## Protein levels across eight mouse tissues: kidney, skeletal muscle, cerebellum, telencephalon, liver, lung, heart and spleen [1-252 of 1010]

Eight mouse tissues were digested and each was labelled with one channel of a tandem mass tag (TMT) 8-plex, so that all eight were measured together, without a common reference channel. The dataset served as a benchmark for reporter-ion quantification across several plexes, including matching of identifications between runs and a weighted median normalization.

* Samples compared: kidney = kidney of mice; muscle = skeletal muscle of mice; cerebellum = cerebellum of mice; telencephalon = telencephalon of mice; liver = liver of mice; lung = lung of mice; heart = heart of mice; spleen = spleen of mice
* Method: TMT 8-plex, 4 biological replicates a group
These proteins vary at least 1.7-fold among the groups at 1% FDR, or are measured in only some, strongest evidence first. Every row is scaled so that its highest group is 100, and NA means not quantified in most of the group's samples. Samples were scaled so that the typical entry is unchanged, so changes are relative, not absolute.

| gene | protein name | kidney | muscle | cerebellum | telencephalon | liver | lung | heart | spleen |
| --- | --- | --- | --- | --- | --- | --- | --- | --- | --- |
| Ckm | Creatine kinase M-type | 4 | 100 | 4 | 4 | 4 | 4 | 11 | 3 |
| Tnnc2 | Troponin C, skeletal muscle | 4 | 100 | 4 | 4 | 5 | 5 | 5 | 3 |
| Evl | Ena/VASP-like protein | 7 | 9 | 15 | 15 | 7 | 9 | 5 | 100 |
| Myh4 | Myosin-4 | 4 | 100 | 4 | 4 | 4 | 4 | 5 | 4 |
| Tnni2 | Troponin I, fast skeletal muscle | 3 | 100 | 3 | 3 | 3 | 3 | 3 | 3 |
| Myl1 | Myosin light chain 1/3, skeletal muscle isoform | 3 | 100 | 3 | 3 | 3 | 4 | 4 | 3 |
| Myl3 | Myosin light chain 3 | 7 | 16 | 7 | 7 | 7 | 8 | 100 | 7 |
| Eno3 | Beta-enolase | 8 | 100 | 7 | 9 | 8 | 9 | 22 | 8 |
| Tpm2 | Tropomyosin beta chain | 5 | 100 | 4 | 5 | 4 | 4 | 6 | 8 |
| Myl11 | Myosin regulatory light chain 11 | 5 | 100 | 4 | 4 | 5 | 4 | 5 | 4 |
| Casq1 | Calsequestrin-1 | 8 | 100 | 6 | 10 | 8 | 8 | 9 | 6 |
| Pvalb | Parvalbumin alpha | 5 | 100 | 8 | 5 | 6 | 5 | 5 | 5 |
| Myh3 | Myosin-3 | 5 | 100 | 5 | 5 | 9 | 6 | 14 | 5 |
| Tpm1 | Tropomyosin alpha-1 chain | 8 | 100 | 7 | 8 | 9 | 10 | 38 | 9 |
| Atp2a1 | Sarcoplasmic/endoplasmic reticulum calcium ATPase 1 | 7 | 100 | 7 | 7 | 9 | 7 | 8 | 7 |
| Plp1 | Myelin proteolipid protein | 7 | 11 | 100 | 36 | 8 | 11 | 11 | 6 |
| Ryr1 | Ryanodine receptor 1 | 4 | 100 | 7 | 5 | 3 | 2 | 4 | 5 |
| Actn3 | Alpha-actinin-3 | 9 | 100 | 9 | 11 | 10 | 11 | 11 | 9 |
| Mb | Myoglobin | 7 | 16 | 6 | 7 | 8 | 11 | 100 | 7 |
| H2ac12/H2ac15/Hist1h2af/… | Histone H2A type 1-H | 17 | 13 | 30 | 9 | 14 | 31 | 15 | 100 |
| Mybpc2 | Myosin-binding protein C, fast-type | 11 | 100 | 9 | 9 | 11 | 11 | 11 | 10 |
| Myl2 | Myosin regulatory light chain 2, ventricular/cardiac muscle isoform | 13 | 13 | 8 | 10 | 11 | 13 | 100 | 9 |
| Synpo2 | Synaptopodin-2 | 13 | 100 | 10 | 10 | 9 | 14 | 20 | 35 |
| Myh8 | Myosin-8 | 11 | 100 | 10 | 11 | 10 | 11 | 16 | 11 |
| Coch | Cochlin | 5 | 3 | 6 | 4 | 3 | 6 | 4 | 100 |
| Ak1 | Adenylate kinase isoenzyme 1 | 13 | 100 | 15 | 15 | 13 | 13 | 32 | 11 |
| Limd2 | LIM domain-containing protein 2 | 9 | 26 | 8 | 13 | 8 | 13 | 8 | 100 |
| Myh6 | Myosin-6 | 10 | 23 | 9 | 11 | 11 | 13 | 100 | 9 |
| Myh1 | Myosin-1 | 12 | 100 | 10 | 11 | 11 | 12 | 14 | 10 |
| Adh1 | Alcohol dehydrogenase 1 | 19 | 15 | 10 | 10 | 100 | 17 | 13 | 9 |
| Asrgl1 | Isoaspartyl peptidase/L-asparaginase | 10 | 22 | 100 | 67 | 10 | 17 | 20 | 27 |
| Slc1a3 | Excitatory amino acid transporter 1 | 8 | 9 | 100 | 20 | 10 | 8 | 6 | 7 |
| Cps1 | Carbamoyl-phosphate synthase [ammonia], mitochondrial | 12 | 16 | 10 | 11 | 100 | 15 | 14 | 10 |
| Pygm | Glycogen phosphorylase, muscle form | 16 | 100 | 14 | 14 | 19 | 18 | 25 | 14 |
| Oxr1 | Oxidation resistance protein 1 | 12 | 10 | 100 | 94 | 14 | 23 | 9 | 40 |
| Col1a1 | Collagen alpha-1(I) chain | 9 | 100 | 7 | 7 | 5 | 11 | 9 | 24 |
| Actc1/Acta2/Actg2 | Actin, alpha cardiac muscle 1 | 18 | 100 | 17 | 21 | 16 | 24 | 45 | 37 |
| Basp1 | Brain acid soluble protein 1 | 7 | 11 | 17 | 100 | 7 | 8 | 10 | 13 |
| Pgam2 | Phosphoglycerate mutase 2 | 15 | 100 | 12 | 15 | 13 | 11 | 25 | 14 |
| Aldoa | Fructose-bisphosphate aldolase A | 14 | 100 | 18 | 22 | 12 | 13 | 20 | 12 |
| Hba | Hemoglobin subunit alpha | 13 | 10 | 11 | 10 | 14 | 100 | 41 | 41 |
| Rgn | Regucalcin | 13 | 17 | 11 | 11 | 100 | 16 | 14 | 12 |
| Cbr2 | Carbonyl reductase [NADPH] 2 | 11 | 11 | 11 | 11 | 13 | 100 | 13 | 13 |
| H1-2 | Histone H1.2 | 15 | 12 | 20 | 14 | 12 | 22 | 13 | 100 |
| Tubb2a | Tubulin beta-2A chain | 14 | 15 | 47 | 100 | 13 | 19 | 14 | 17 |
| Mup2 | Major urinary protein 2 | 16 | 17 | 9 | 10 | 100 | 12 | 13 | 13 |
| Acsm2 | Acyl-coenzyme A synthetase ACSM2, mitochondrial | 100 | 20 | 17 | 15 | 17 | 22 | 21 | 13 |
| Alb | Albumin | 30 | 31 | 17 | 14 | 25 | 100 | 61 | 34 |
| Idh2 | Isocitrate dehydrogenase [NADP], mitochondrial | 45 | 22 | 16 | 16 | 21 | 24 | 100 | 18 |
| Csrp3 | Cysteine and glycine-rich protein 3 | 9 | 11 | 13 | 12 | 9 | 8 | 100 | 14 |
| H2ax | Histone H2AX | 14 | 11 | 31 | 11 | 9 | 18 | 8 | 100 |
| Nrgn | Neurogranin | 11 | 11 | 11 | 100 | 13 | 12 | 11 | 10 |
| Ldha | L-lactate dehydrogenase A chain | 20 | 100 | 17 | 22 | 23 | 12 | 17 | 23 |
| Inmt | Indolethylamine N-methyltransferase | 36 | 22 | 17 | 18 | 58 | 100 | 17 | 13 |
| Ager | Advanced glycosylation end product-specific receptor | 14 | 18 | 15 | 15 | 15 | 100 | 16 | 13 |
| Syn1 | Synapsin-1 | 14 | 16 | 58 | 100 | 12 | 17 | 15 | 15 |
| Calb2 | Calretinin | 13 | 16 | 100 | 18 | 19 | 36 | 18 | 12 |
| Ass1 | Argininosuccinate synthase | 59 | 23 | 17 | 17 | 100 | 19 | 16 | 16 |
| Tmt1b | Thiol S-methyltransferase TMT1B | 26 | 100 | 11 | 15 | 53 | 36 | 28 | 10 |
| H2bc3/H2bc7/Hist1h2bp/… | Histone H2B type 1-B | 19 | 18 | 33 | 15 | 16 | 31 | 17 | 100 |
| Eef1a2 | Elongation factor 1-alpha 2 | 19 | 100 | 63 | 61 | 21 | 24 | 71 | 17 |
| Ttn | Titin | 20 | 100 | 19 | 20 | 20 | 21 | 38 | 20 |
| Gnmt | Glycine N-methyltransferase | 15 | 24 | 13 | 14 | 100 | 21 | 20 | 15 |
| Gap43 | Neuromodulin | 15 | 20 | 56 | 100 | 12 | 15 | 14 | 21 |
| Lsp1 | Lymphocyte-specific protein 1 | 10 | 13 | 13 | 11 | 9 | 10 | 10 | 100 |
| Fabp1 | Fatty acid-binding protein, liver | 13 | 19 | 10 | 12 | 100 | 17 | 17 | 11 |
| Tnnt3 | Troponin T, fast skeletal muscle | 15 | 100 | 15 | 17 | 15 | 21 | 19 | 14 |
| Actn2 | Alpha-actinin-2 | 24 | 78 | 19 | 25 | 25 | 29 | 100 | 22 |
| Myoz1 | Myozenin-1 | 20 | 100 | 16 | 17 | 21 | 18 | 27 | 14 |
| Arg1 | Arginase-1 | 19 | 22 | 16 | 19 | 100 | 25 | 23 | 14 |
| Ngp | Neutrophilic granule protein | 6 | 7 | 5 | 4 | 4 | 5 | 3 | 100 |
| Uox | Uricase | 14 | 18 | 12 | 14 | 100 | 20 | 17 | 13 |
| Snca | Alpha-synuclein | 19 | 21 | 57 | 100 | 19 | 20 | 15 | 24 |
| Gstp1 | Glutathione S-transferase P 1 | 12 | 17 | 12 | 12 | 100 | 12 | 14 | 12 |
| Eif2s2 | Eukaryotic translation initiation factor 2 subunit 2 | 23 | 33 | 55 | 30 | 19 | 14 | 12 | 100 |
| Cox5a | Cytochrome c oxidase subunit 5A, mitochondrial | 49 | 41 | 33 | 35 | 31 | 21 | 100 | 16 |
| Mybpc3 | Myosin-binding protein C, cardiac-type | 17 | 25 | 17 | 18 | 16 | 17 | 100 | 18 |
| Pfn1 | Profilin-1 | 26 | 17 | 20 | 21 | 29 | 39 | 23 | 100 |
| Thrap3 | Thyroid hormone receptor-associated protein 3 | 24 | 21 | 40 | 28 | 22 | 20 | 11 | 100 |
| Tubb4a | Tubulin beta-4A chain | 14 | 20 | 100 | 90 | 11 | 23 | 15 | 17 |
| Atp1a3 | Sodium/potassium-transporting ATPase subunit alpha-3 | 42 | 31 | 100 | 92 | 30 | 28 | 30 | 20 |
| H4c1 | Histone H4 | 18 | 12 | 24 | 14 | 16 | 25 | 17 | 100 |
| Coro1a | Coronin-1A | 19 | 25 | 26 | 33 | 20 | 21 | 16 | 100 |
| Flnb | Filamin-B | 14 | 37 | 8 | 10 | 18 | 46 | 100 | 8 |
| Tpi1 | Triosephosphate isomerase | 38 | 100 | 44 | 43 | 30 | 18 | 36 | 22 |
| Bhmt | Betaine--homocysteine S-methyltransferase 1 | 17 | 25 | 16 | 18 | 100 | 15 | 15 | 15 |
| Slc1a2 | Excitatory amino acid transporter 2 | 15 | 23 | 56 | 100 | 19 | 24 | 23 | 27 |
| Gapdh | Glyceraldehyde-3-phosphate dehydrogenase | 29 | 100 | 37 | 43 | 30 | 20 | 38 | 24 |
| Flnc | Filamin-C | 16 | 12 | 17 | 16 | 10 | 17 | 100 | 15 |
| Ca3 | Carbonic anhydrase 3 | 22 | 96 | 17 | 18 | 100 | 24 | 25 | 20 |
| Homer3 | Homer protein homolog 3 | 11 | 20 | 100 | 14 | 16 | 17 | 15 | 13 |
| H1-1 | Histone H1.1 | 15 | 15 | 37 | 17 | 13 | 18 | 13 | 100 |
| Acsl6 | Long-chain-fatty-acid--CoA ligase 6 | 15 | 18 | 100 | 46 | 12 | 15 | 20 | 16 |
| Ces3a | Carboxylesterase 3A | 17 | 24 | 18 | 19 | 100 | 23 | 22 | 15 |
| Gsta3 | Glutathione S-transferase A3 | 22 | 25 | 16 | 17 | 100 | 34 | 25 | 20 |
| Tubb5 | Tubulin beta-5 chain | 26 | 18 | 58 | 100 | 29 | 58 | 30 | 62 |
| H1-5 | Histone H1.5 | 17 | 20 | 30 | 14 | 14 | 22 | 18 | 100 |
| Camk2a | Calcium/calmodulin-dependent protein kinase type II subunit alpha | 18 | 18 | 21 | 100 | 16 | 22 | 38 | 15 |
| Ddt | D-dopachrome decarboxylase | 39 | 54 | 28 | 20 | 100 | 29 | 36 | 17 |
| Pgm1 | Phosphoglucomutase-1 | 20 | 100 | 22 | 20 | 32 | 17 | 27 | 15 |
| Slc6a11 | Sodium- and chloride-dependent GABA transporter 3 | 13 | 18 | 90 | 100 | 12 | 17 | 14 | 21 |
| Hadhb | Trifunctional enzyme subunit beta, mitochondrial | 31 | 33 | 24 | 21 | 37 | 30 | 100 | 21 |
| Pkm | Pyruvate kinase PKM | 26 | 100 | 48 | 48 | 22 | 30 | 39 | 31 |
| H3c2/H3c1 | Histone H3.2 | 20 | 18 | 20 | 14 | 18 | 25 | 14 | 100 |
| Cnp | 2',3'-cyclic-nucleotide 3'-phosphodiesterase | 22 | 32 | 100 | 90 | 26 | 29 | 33 | 27 |
| Hbb-b1 | Hemoglobin subunit beta-1 | 21 | 15 | 14 | 14 | 20 | 100 | 51 | 48 |
| Slco1a1 | Solute carrier organic anion transporter family member 1A1 | 34 | 29 | 18 | 15 | 100 | 15 | 15 | 20 |
| Vamp2 | Vesicle-associated membrane protein 2 | 18 | 16 | 30 | 100 | 20 | 26 | 29 | 14 |
| Marcks | Myristoylated alanine-rich C-kinase substrate | 19 | 28 | 100 | 47 | 15 | 29 | 14 | 69 |
| Col1a2 | Collagen alpha-2(I) chain | 16 | 100 | 13 | 13 | 11 | 18 | 16 | 28 |
| Akr1c6 | Estradiol 17 beta-dehydrogenase 5 | 16 | 20 | 15 | 16 | 100 | 23 | 15 | 14 |
| Sh3bgrl3 | SH3 domain-binding glutamic acid-rich-like protein 3 | 10 | 6 | 12 | 22 | 5 | 22 | 7 | 100 |
| Rdh7 | Retinol dehydrogenase 7 | 23 | 79 | 30 | 26 | 100 | 22 | 24 | 21 |
| Nono | Non-POU domain-containing octamer-binding protein | 26 | 12 | 72 | 39 | 25 | 31 | 12 | 100 |
| Gpm6b | Neuronal membrane glycoprotein M6-b | 26 | 21 | 100 | 80 | 28 | 33 | 28 | 18 |
| Gnb1 | Guanine nucleotide-binding protein G(I)/G(S)/G(T) subunit beta-1 | 25 | 19 | 57 | 100 | 22 | 31 | 20 | 22 |
| Nefl | Neurofilament light polypeptide | 21 | 30 | 100 | 55 | 23 | 24 | 22 | 22 |
| Atp1b1 | Sodium/potassium-transporting ATPase subunit beta-1 | 66 | 29 | 63 | 100 | 22 | 29 | 34 | 20 |
| Gnao1 | Guanine nucleotide-binding protein G(o) subunit alpha | 19 | 23 | 69 | 100 | 20 | 20 | 25 | 20 |
| Aldob | Fructose-bisphosphate aldolase B | 99 | 31 | 24 | 25 | 100 | 28 | 34 | 22 |
| Fhl1 | Four and a half LIM domains protein 1 | 30 | 100 | 22 | 27 | 20 | 93 | 26 | 42 |
| Vps4b | Vacuolar protein sorting-associated protein 4B | 36 | 20 | 49 | 29 | 24 | 23 | 16 | 100 |
| Sncb | Beta-synuclein | 14 | 16 | 98 | 100 | 12 | 17 | 12 | 26 |
| Lcp1 | Plastin-2 | 23 | 30 | 22 | 25 | 26 | 27 | 26 | 100 |
| P4hb | Protein disulfide-isomerase | 42 | 30 | 26 | 22 | 100 | 34 | 28 | 37 |
| Gstm1 | Glutathione S-transferase Mu 1 | 32 | 29 | 30 | 27 | 100 | 46 | 34 | 20 |
| Aldh1a1 | Aldehyde dehydrogenase 1A1 | 24 | 30 | 25 | 22 | 100 | 82 | 29 | 23 |
| Ckb | Creatine kinase B-type | 24 | 23 | 100 | 77 | 25 | 33 | 32 | 21 |
| Pclo | Protein piccolo | 24 | 26 | 100 | 86 | 26 | 29 | 21 | 32 |
| Atp5f1b | ATP synthase F(1) complex catalytic subunit beta, mitochondrial | 56 | 44 | 44 | 41 | 44 | 36 | 100 | 25 |
| Hmgcs2 | Hydroxymethylglutaryl-CoA synthase, mitochondrial | 22 | 33 | 20 | 23 | 100 | 25 | 28 | 20 |
| Ly6h | Lymphocyte antigen 6H | 20 | 25 | 24 | 100 | 16 | 18 | 26 | 23 |
| Tomm70 | Mitochondrial import receptor subunit TOM70 | 19 | 30 | 100 | 66 | 20 | 19 | 13 | 46 |
| Bsn | Protein bassoon | 22 | 24 | 89 | 100 | 18 | 28 | 17 | 25 |
| Bin2 | Bridging integrator 2 | 19 | 10 | 14 | 14 | 11 | 14 | 10 | 100 |
| Pdzk1 | Na(+)/H(+) exchange regulatory cofactor NHE-RF3 | 100 | 27 | 24 | 25 | 29 | 22 | 22 | 21 |
| Ces1d | Carboxylesterase 1D | 41 | 36 | 25 | 26 | 100 | 65 | 35 | 20 |
| Myoz2 | Myozenin-2 | 23 | 26 | 15 | 18 | 26 | 34 | 100 | 17 |
| Itpr1 | Inositol 1,4,5-trisphosphate-gated calcium channel ITPR1 | 19 | 15 | 100 | 22 | 12 | 15 | 15 | 17 |
| Rcsd1 | CapZ-interacting protein | 24 | 36 | 22 | 16 | 18 | 18 | 17 | 100 |
| Fabp3 | Fatty acid-binding protein, heart | 20 | 65 | 17 | 18 | 13 | 13 | 100 | 13 |
| Pfkm | ATP-dependent 6-phosphofructokinase, muscle type | 26 | 100 | 35 | 33 | 26 | 30 | 41 | 20 |
| Acaa2 | 3-ketoacyl-CoA thiolase, mitochondrial | 45 | 42 | 24 | 28 | 92 | 39 | 100 | 26 |
| Rps27a | Ubiquitin-ribosomal protein eS31 fusion protein | 36 | 40 | 88 | 69 | 32 | 23 | 18 | 100 |
| Pfn2 | Profilin-2 | 29 | 45 | 66 | 100 | 19 | 37 | 26 | 35 |
| Srl | Sarcalumenin | 13 | 100 | 12 | 14 | 13 | 14 | 50 | 13 |
| Ampd1/Ampd3 | AMP deaminase 1 | 24 | 100 | 28 | 24 | 23 | 21 | 22 | 28 |
| Calm3/Calm2/Calm1 | Calmodulin-3 | 20 | 59 | 100 | 39 | 22 | 23 | 23 | 54 |
| Ckmt2 | Creatine kinase S-type, mitochondrial | 27 | 46 | 23 | 25 | 29 | 27 | 100 | 20 |
| Pgrmc1 | Membrane-associated progesterone receptor component 1 | 34 | 30 | 20 | 38 | 100 | 36 | 26 | 18 |
| S100a11 | Protein S100-A11 | 50 | 30 | 23 | 20 | 20 | 77 | 27 | 100 |
| Tst | Thiosulfate sulfurtransferase | 45 | 40 | 36 | 32 | 100 | 46 | 46 | 14 |
| Mbp | Myelin basic protein | 16 | 18 | 100 | 59 | 18 | 21 | 22 | 15 |
| H1-3 | Histone H1.3 | 16 | 29 | 28 | 15 | 15 | 26 | 15 | 100 |
| Tnni3 | Troponin I, cardiac muscle | 21 | 25 | 18 | 19 | 20 | 25 | 100 | 25 |
| Tubb4b | Tubulin beta-4B chain | 30 | 30 | 75 | 100 | 27 | 38 | 31 | 32 |
| Hadha | Trifunctional enzyme subunit alpha, mitochondrial | 33 | 38 | 26 | 26 | 43 | 31 | 100 | 27 |
| Pgam1 | Phosphoglycerate mutase 1 | 57 | 25 | 82 | 100 | 48 | 42 | 33 | 39 |
| Atp5pd | ATP synthase peripheral stalk subunit d, mitochondrial | 57 | 30 | 33 | 40 | 47 | 26 | 100 | 18 |
| Hpd | 4-hydroxyphenylpyruvate dioxygenase | 16 | 43 | 31 | 25 | 100 | 27 | 28 | 15 |
| Atp5f1a | ATP synthase F(1) complex subunit alpha, mitochondrial | 59 | 45 | 47 | 44 | 49 | 31 | 100 | 27 |
| Pdhb | Pyruvate dehydrogenase E1 component subunit beta, mitochondrial | 47 | 50 | 51 | 53 | 33 | 31 | 100 | 25 |
| Atp5po | ATP synthase peripheral stalk subunit OSCP, mitochondrial | 47 | 48 | 43 | 40 | 41 | 31 | 100 | 26 |
| Dpysl2 | Dihydropyrimidinase-related protein 2 | 26 | 28 | 72 | 100 | 27 | 56 | 37 | 26 |
| Atp5f1d | ATP synthase F(1) complex subunit delta, mitochondrial | 48 | 38 | 55 | 48 | 37 | 23 | 100 | 29 |
| Des | Desmin | 26 | 74 | 23 | 25 | 26 | 35 | 100 | 48 |
| Scp2 | Sterol carrier protein 2 | 43 | 38 | 22 | 23 | 100 | 22 | 28 | 23 |
| Thy1 | Thy-1 membrane glycoprotein | 24 | 25 | 51 | 100 | 25 | 34 | 29 | 23 |
| H2bc26/H2bu2/H2bc21 | Histone H2B type 3-B | 15 | 21 | 100 | 26 | 14 | 25 | 18 | 48 |
| Krt8 | Keratin, type II cytoskeletal 8 | 30 | 31 | 24 | 29 | 100 | 46 | 40 | 22 |
| Fabp4 | Fatty acid-binding protein, adipocyte | 32 | 27 | 15 | 15 | 26 | 27 | 100 | 19 |
| Casq2 | Calsequestrin-2 | 16 | 23 | 13 | 14 | 18 | 29 | 100 | 11 |
| Aldh1l1 | Cytosolic 10-formyltetrahydrofolate dehydrogenase | 44 | 32 | 28 | 27 | 100 | 33 | 29 | 23 |
| Etfa | Electron transfer flavoprotein subunit alpha, mitochondrial | 57 | 41 | 27 | 28 | 65 | 38 | 100 | 30 |
| Selenbp2 | Selenium-binding protein 2 | 39 | 36 | 22 | 21 | 100 | 51 | 32 | 28 |
| Akr1c21 | Aldo-keto reductase family 1 member C21 | 100 | 36 | 21 | 22 | 30 | 36 | 32 | 17 |
| Ahcy | Adenosylhomocysteinase | 34 | 27 | 23 | 24 | 100 | 32 | 27 | 28 |
| Bcam | Basal cell adhesion molecule | 23 | 24 | 15 | 13 | 13 | 100 | 20 | 44 |
| Nefh | Neurofilament heavy polypeptide | 20 | 29 | 100 | 39 | 15 | 22 | 18 | 29 |
| Cox7a1 | Cytochrome c oxidase subunit 7A1, mitochondrial | 40 | 50 | 28 | 26 | 25 | 32 | 100 | 20 |
| Ptma | Prothymosin alpha | 31 | 25 | 35 | 25 | 24 | 32 | 21 | 100 |
| Rab3a | Ras-related protein Rab-3A | 21 | 21 | 80 | 100 | 25 | 32 | 29 | 21 |
| Fscn1 | Fascin | 27 | 29 | 57 | 100 | 19 | 33 | 25 | 43 |
| Nefm | Neurofilament medium polypeptide | 28 | 40 | 100 | 70 | 21 | 26 | 31 | 35 |
| Stxbp1 | Syntaxin-binding protein 1 | 26 | 28 | 86 | 100 | 27 | 31 | 32 | 26 |
| Cend1 | Cell cycle exit and neuronal differentiation protein 1 | 19 | 21 | 100 | 92 | 16 | 22 | 16 | 23 |
| Ywhaz | 14-3-3 protein zeta/delta | 37 | 29 | 62 | 100 | 28 | 42 | 27 | 56 |
| Fah | Fumarylacetoacetase | 53 | 27 | 25 | 24 | 100 | 26 | 24 | 21 |
| Tnnt2 | Troponin T, cardiac muscle | 25 | 27 | 21 | 22 | 27 | 44 | 100 | 25 |
| Ehhadh | Peroxisomal bifunctional enzyme | 100 | 33 | 27 | 27 | 45 | 37 | 37 | 23 |
| Tsn | Translin | 39 | 38 | 62 | 45 | 31 | 40 | 18 | 100 |
| Calb1 | Calbindin | 22 | 30 | 100 | 25 | 21 | 21 | 20 | 22 |
| Fbp1 | Fructose-1,6-bisphosphatase 1 | 97 | 31 | 23 | 22 | 100 | 29 | 27 | 26 |
| Myom1 | Myomesin-1 | 30 | 100 | 22 | 27 | 28 | 35 | 53 | 27 |
| Mt1 | Metallothionein-1 | 17 | 41 | 100 | 58 | 16 | 19 | 40 | 30 |
| Tnr | Tenascin-R | 15 | 16 | 84 | 100 | 11 | 18 | 11 | 24 |
| Nsf | Vesicle-fusing ATPase | 30 | 31 | 70 | 100 | 27 | 41 | 33 | 33 |
| Decr1 | 2,4-dienoyl-CoA reductase [(3E)-enoyl-CoA-producing], mitochondrial | 55 | 34 | 27 | 32 | 62 | 38 | 100 | 21 |
| Rpl37a | Large ribosomal subunit protein eL43 | 59 | 42 | 29 | 30 | 100 | 37 | 21 | 64 |
| Ywhag | 14-3-3 protein gamma | 26 | 45 | 83 | 100 | 33 | 41 | 40 | 42 |
| Mdh2 | Malate dehydrogenase, mitochondrial | 50 | 54 | 55 | 55 | 37 | 33 | 100 | 26 |
| Dhx9 | ATP-dependent RNA helicase A | 25 | 100 | 28 | 25 | 17 | 24 | 21 | 36 |
| Hadh | Hydroxyacyl-coenzyme A dehydrogenase, mitochondrial | 70 | 46 | 28 | 27 | 59 | 37 | 100 | 26 |
| Myl7 | Myosin regulatory light chain 2, atrial isoform | 38 | 31 | 18 | 21 | 34 | 44 | 100 | 18 |
| Myl4 | Myosin light chain 4 | 19 | 31 | 19 | 17 | 22 | 36 | 100 | 21 |
| Sord | Sorbitol dehydrogenase | 64 | 38 | 30 | 30 | 100 | 35 | 33 | 27 |
| Aldh2 | Aldehyde dehydrogenase, mitochondrial | 53 | 30 | 28 | 28 | 100 | 66 | 42 | 36 |
| Atp1a1 | Sodium/potassium-transporting ATPase subunit alpha-1 | 100 | 34 | 75 | 68 | 33 | 35 | 44 | 27 |
| Camk2b | Calcium/calmodulin-dependent protein kinase type II subunit beta | 10 | 22 | 71 | 100 | 12 | 17 | 19 | 10 |
| Snap25 | Synaptosomal-associated protein 25 | 28 | 31 | 93 | 100 | 32 | 31 | 32 | 26 |
| Stx1b | Syntaxin-1B | 30 | 47 | 100 | 90 | 30 | 34 | 34 | 26 |
| Ndufa4 | Cytochrome c oxidase subunit NDUFA4 | 61 | 59 | 50 | 50 | 38 | 24 | 100 | 30 |
| Cfl1 | Cofilin-1 | 31 | 30 | 61 | 60 | 32 | 41 | 30 | 100 |
| Aco2 | Aconitate hydratase, mitochondrial | 52 | 57 | 52 | 47 | 34 | 37 | 100 | 28 |
| Otc | Ornithine transcarbamylase, mitochondrial | 26 | 31 | 21 | 23 | 100 | 30 | 32 | 24 |
| Prdx5 | Peroxiredoxin-5, mitochondrial | 100 | 32 | 39 | 40 | 46 | 31 | 50 | 24 |
| Rida | 2-iminobutanoate/2-iminopropanoate deaminase | 78 | 41 | 34 | 27 | 100 | 31 | 27 | 32 |
| Slc25a4 | ADP/ATP translocase 1 | 47 | 98 | 78 | 58 | 31 | 35 | 100 | 28 |
| Acy3 | N-acyl-aromatic-L-amino acid amidohydrolase (carboxylate-forming) | 100 | 27 | 29 | 28 | 34 | 34 | 32 | 23 |
| Ywhaq | 14-3-3 protein theta | 37 | 42 | 100 | 78 | 25 | 46 | 25 | 58 |
| Fhl2 | Four and a half LIM domains protein 2 | 23 | 22 | 19 | 22 | 17 | 16 | 100 | 23 |
| Sub1 | Activated RNA polymerase II transcriptional coactivator p15 | 23 | 100 | 22 | 26 | 31 | 20 | 24 | 57 |
| Serpinb1a/Serpinb1c/Serpinb1b | Leukocyte elastase inhibitor A | 24 | 20 | 36 | 25 | 17 | 26 | 14 | 100 |
| Psma4 | Proteasome subunit alpha type-4 | 17 | 29 | 100 | 24 | 41 | 20 | 23 | 12 |
| Cox4i1 | Cytochrome c oxidase subunit 4 isoform 1, mitochondrial | 47 | 44 | 46 | 40 | 39 | 28 | 100 | 28 |
| Hspa12a | Heat shock 70 kDa protein 12A | 44 | 27 | 82 | 100 | 20 | 23 | 19 | 41 |
| Eno2 | Gamma-enolase | 32 | 33 | 100 | 90 | 35 | 38 | 43 | 26 |
| Sardh | Sarcosine dehydrogenase, mitochondrial | 55 | 31 | 23 | 25 | 100 | 32 | 33 | 24 |
| Tln1 | Talin-1 | 42 | 35 | 30 | 30 | 34 | 74 | 36 | 100 |
| Mtx2 | Metaxin-2 | 16 | 34 | 46 | 24 | 26 | 22 | 16 | 100 |
| Vim | Vimentin | 32 | 44 | 46 | 35 | 29 | 97 | 52 | 100 |
| Tuba1b | Tubulin alpha-1B chain | 27 | 30 | 63 | 100 | 28 | 38 | 36 | 31 |
| Ldhb | L-lactate dehydrogenase B chain | 100 | 37 | 91 | 75 | 30 | 37 | 73 | 28 |
| Slc4a1 | Band 3 anion transport protein | 34 | 18 | 14 | 17 | 29 | 100 | 47 | 28 |
| Aldh6a1 | Methylmalonate-semialdehyde/malonate-semialdehyde dehydrogenase [acylating], mitochondrial | 100 | 37 | 35 | 36 | 72 | 46 | 50 | 32 |
| Atp5pf | ATP synthase peripheral stalk subunit F6, mitochondrial | 63 | 46 | 40 | 42 | 42 | 24 | 100 | 24 |
| Cdh13 | Cadherin-13 | 26 | 53 | 54 | 46 | 17 | 53 | 100 | 42 |
| Uchl1 | Ubiquitin carboxyl-terminal hydrolase isozyme L1 | 31 | 28 | 52 | 100 | 24 | 25 | 25 | 22 |
| Rab18 | Ras-related protein Rab-18 | 26 | 100 | 21 | 29 | 19 | 37 | 24 | 26 |
| Pecr | Peroxisomal trans-2-enoyl-CoA reductase | 100 | 25 | 37 | 38 | 59 | 38 | 40 | 21 |
| Ina | Alpha-internexin | 26 | 34 | 100 | 69 | 26 | 31 | 33 | 29 |
| Scgb1a1 | Uteroglobin | 18 | 31 | 21 | 18 | 19 | 100 | 52 | 18 |
| Lum | Lumican | 37 | 44 | 22 | 27 | 43 | 100 | 74 | 29 |
| Jpt1 | Jupiter microtubule associated homolog 1 | 14 | 17 | 15 | 41 | 13 | 22 | 23 | 100 |
| Blmh | Bleomycin hydrolase | 100 | 43 | 39 | 32 | 43 | 20 | 20 | 36 |
| Rrbp1 | Ribosome-binding protein 1 | 32 | 30 | 23 | 23 | 100 | 29 | 20 | 41 |
| Glud1 | Glutamate dehydrogenase 1, mitochondrial | 51 | 30 | 46 | 40 | 100 | 31 | 32 | 28 |
| Atp5pb | ATP synthase peripheral stalk subunit b, mitochondrial | 56 | 49 | 58 | 49 | 44 | 22 | 100 | 29 |
| Msn | Moesin | 43 | 28 | 32 | 28 | 28 | 100 | 36 | 80 |
| Atp5mk | ATP synthase F(0) complex subunit k, mitochondrial | 68 | 40 | 24 | 33 | 87 | 31 | 100 | 38 |
| Cavin2 | Caveolae-associated protein 2 | 29 | 31 | 23 | 26 | 21 | 100 | 39 | 34 |
| Prdx6 | Peroxiredoxin-6 | 37 | 27 | 37 | 43 | 76 | 100 | 31 | 34 |

Fast-twitch skeletal muscle proteins such as Myh4, Tnni2, Pvalb, Atp2a1 and Ryr1 are highest in skeletal muscle, while the cardiac and slow isoforms Myl3, Myl2, Myh6 and myoglobin are highest in heart. Histones and the lymphocyte proteins Evl and Limd2 are highest in spleen, the myelin protein Plp1 in cerebellum, and alcohol dehydrogenase Adh1 in liver. The erythrocyte anion exchanger band 3 (Slc4a1) peaks in lung, which reflects the blood that this tissue holds.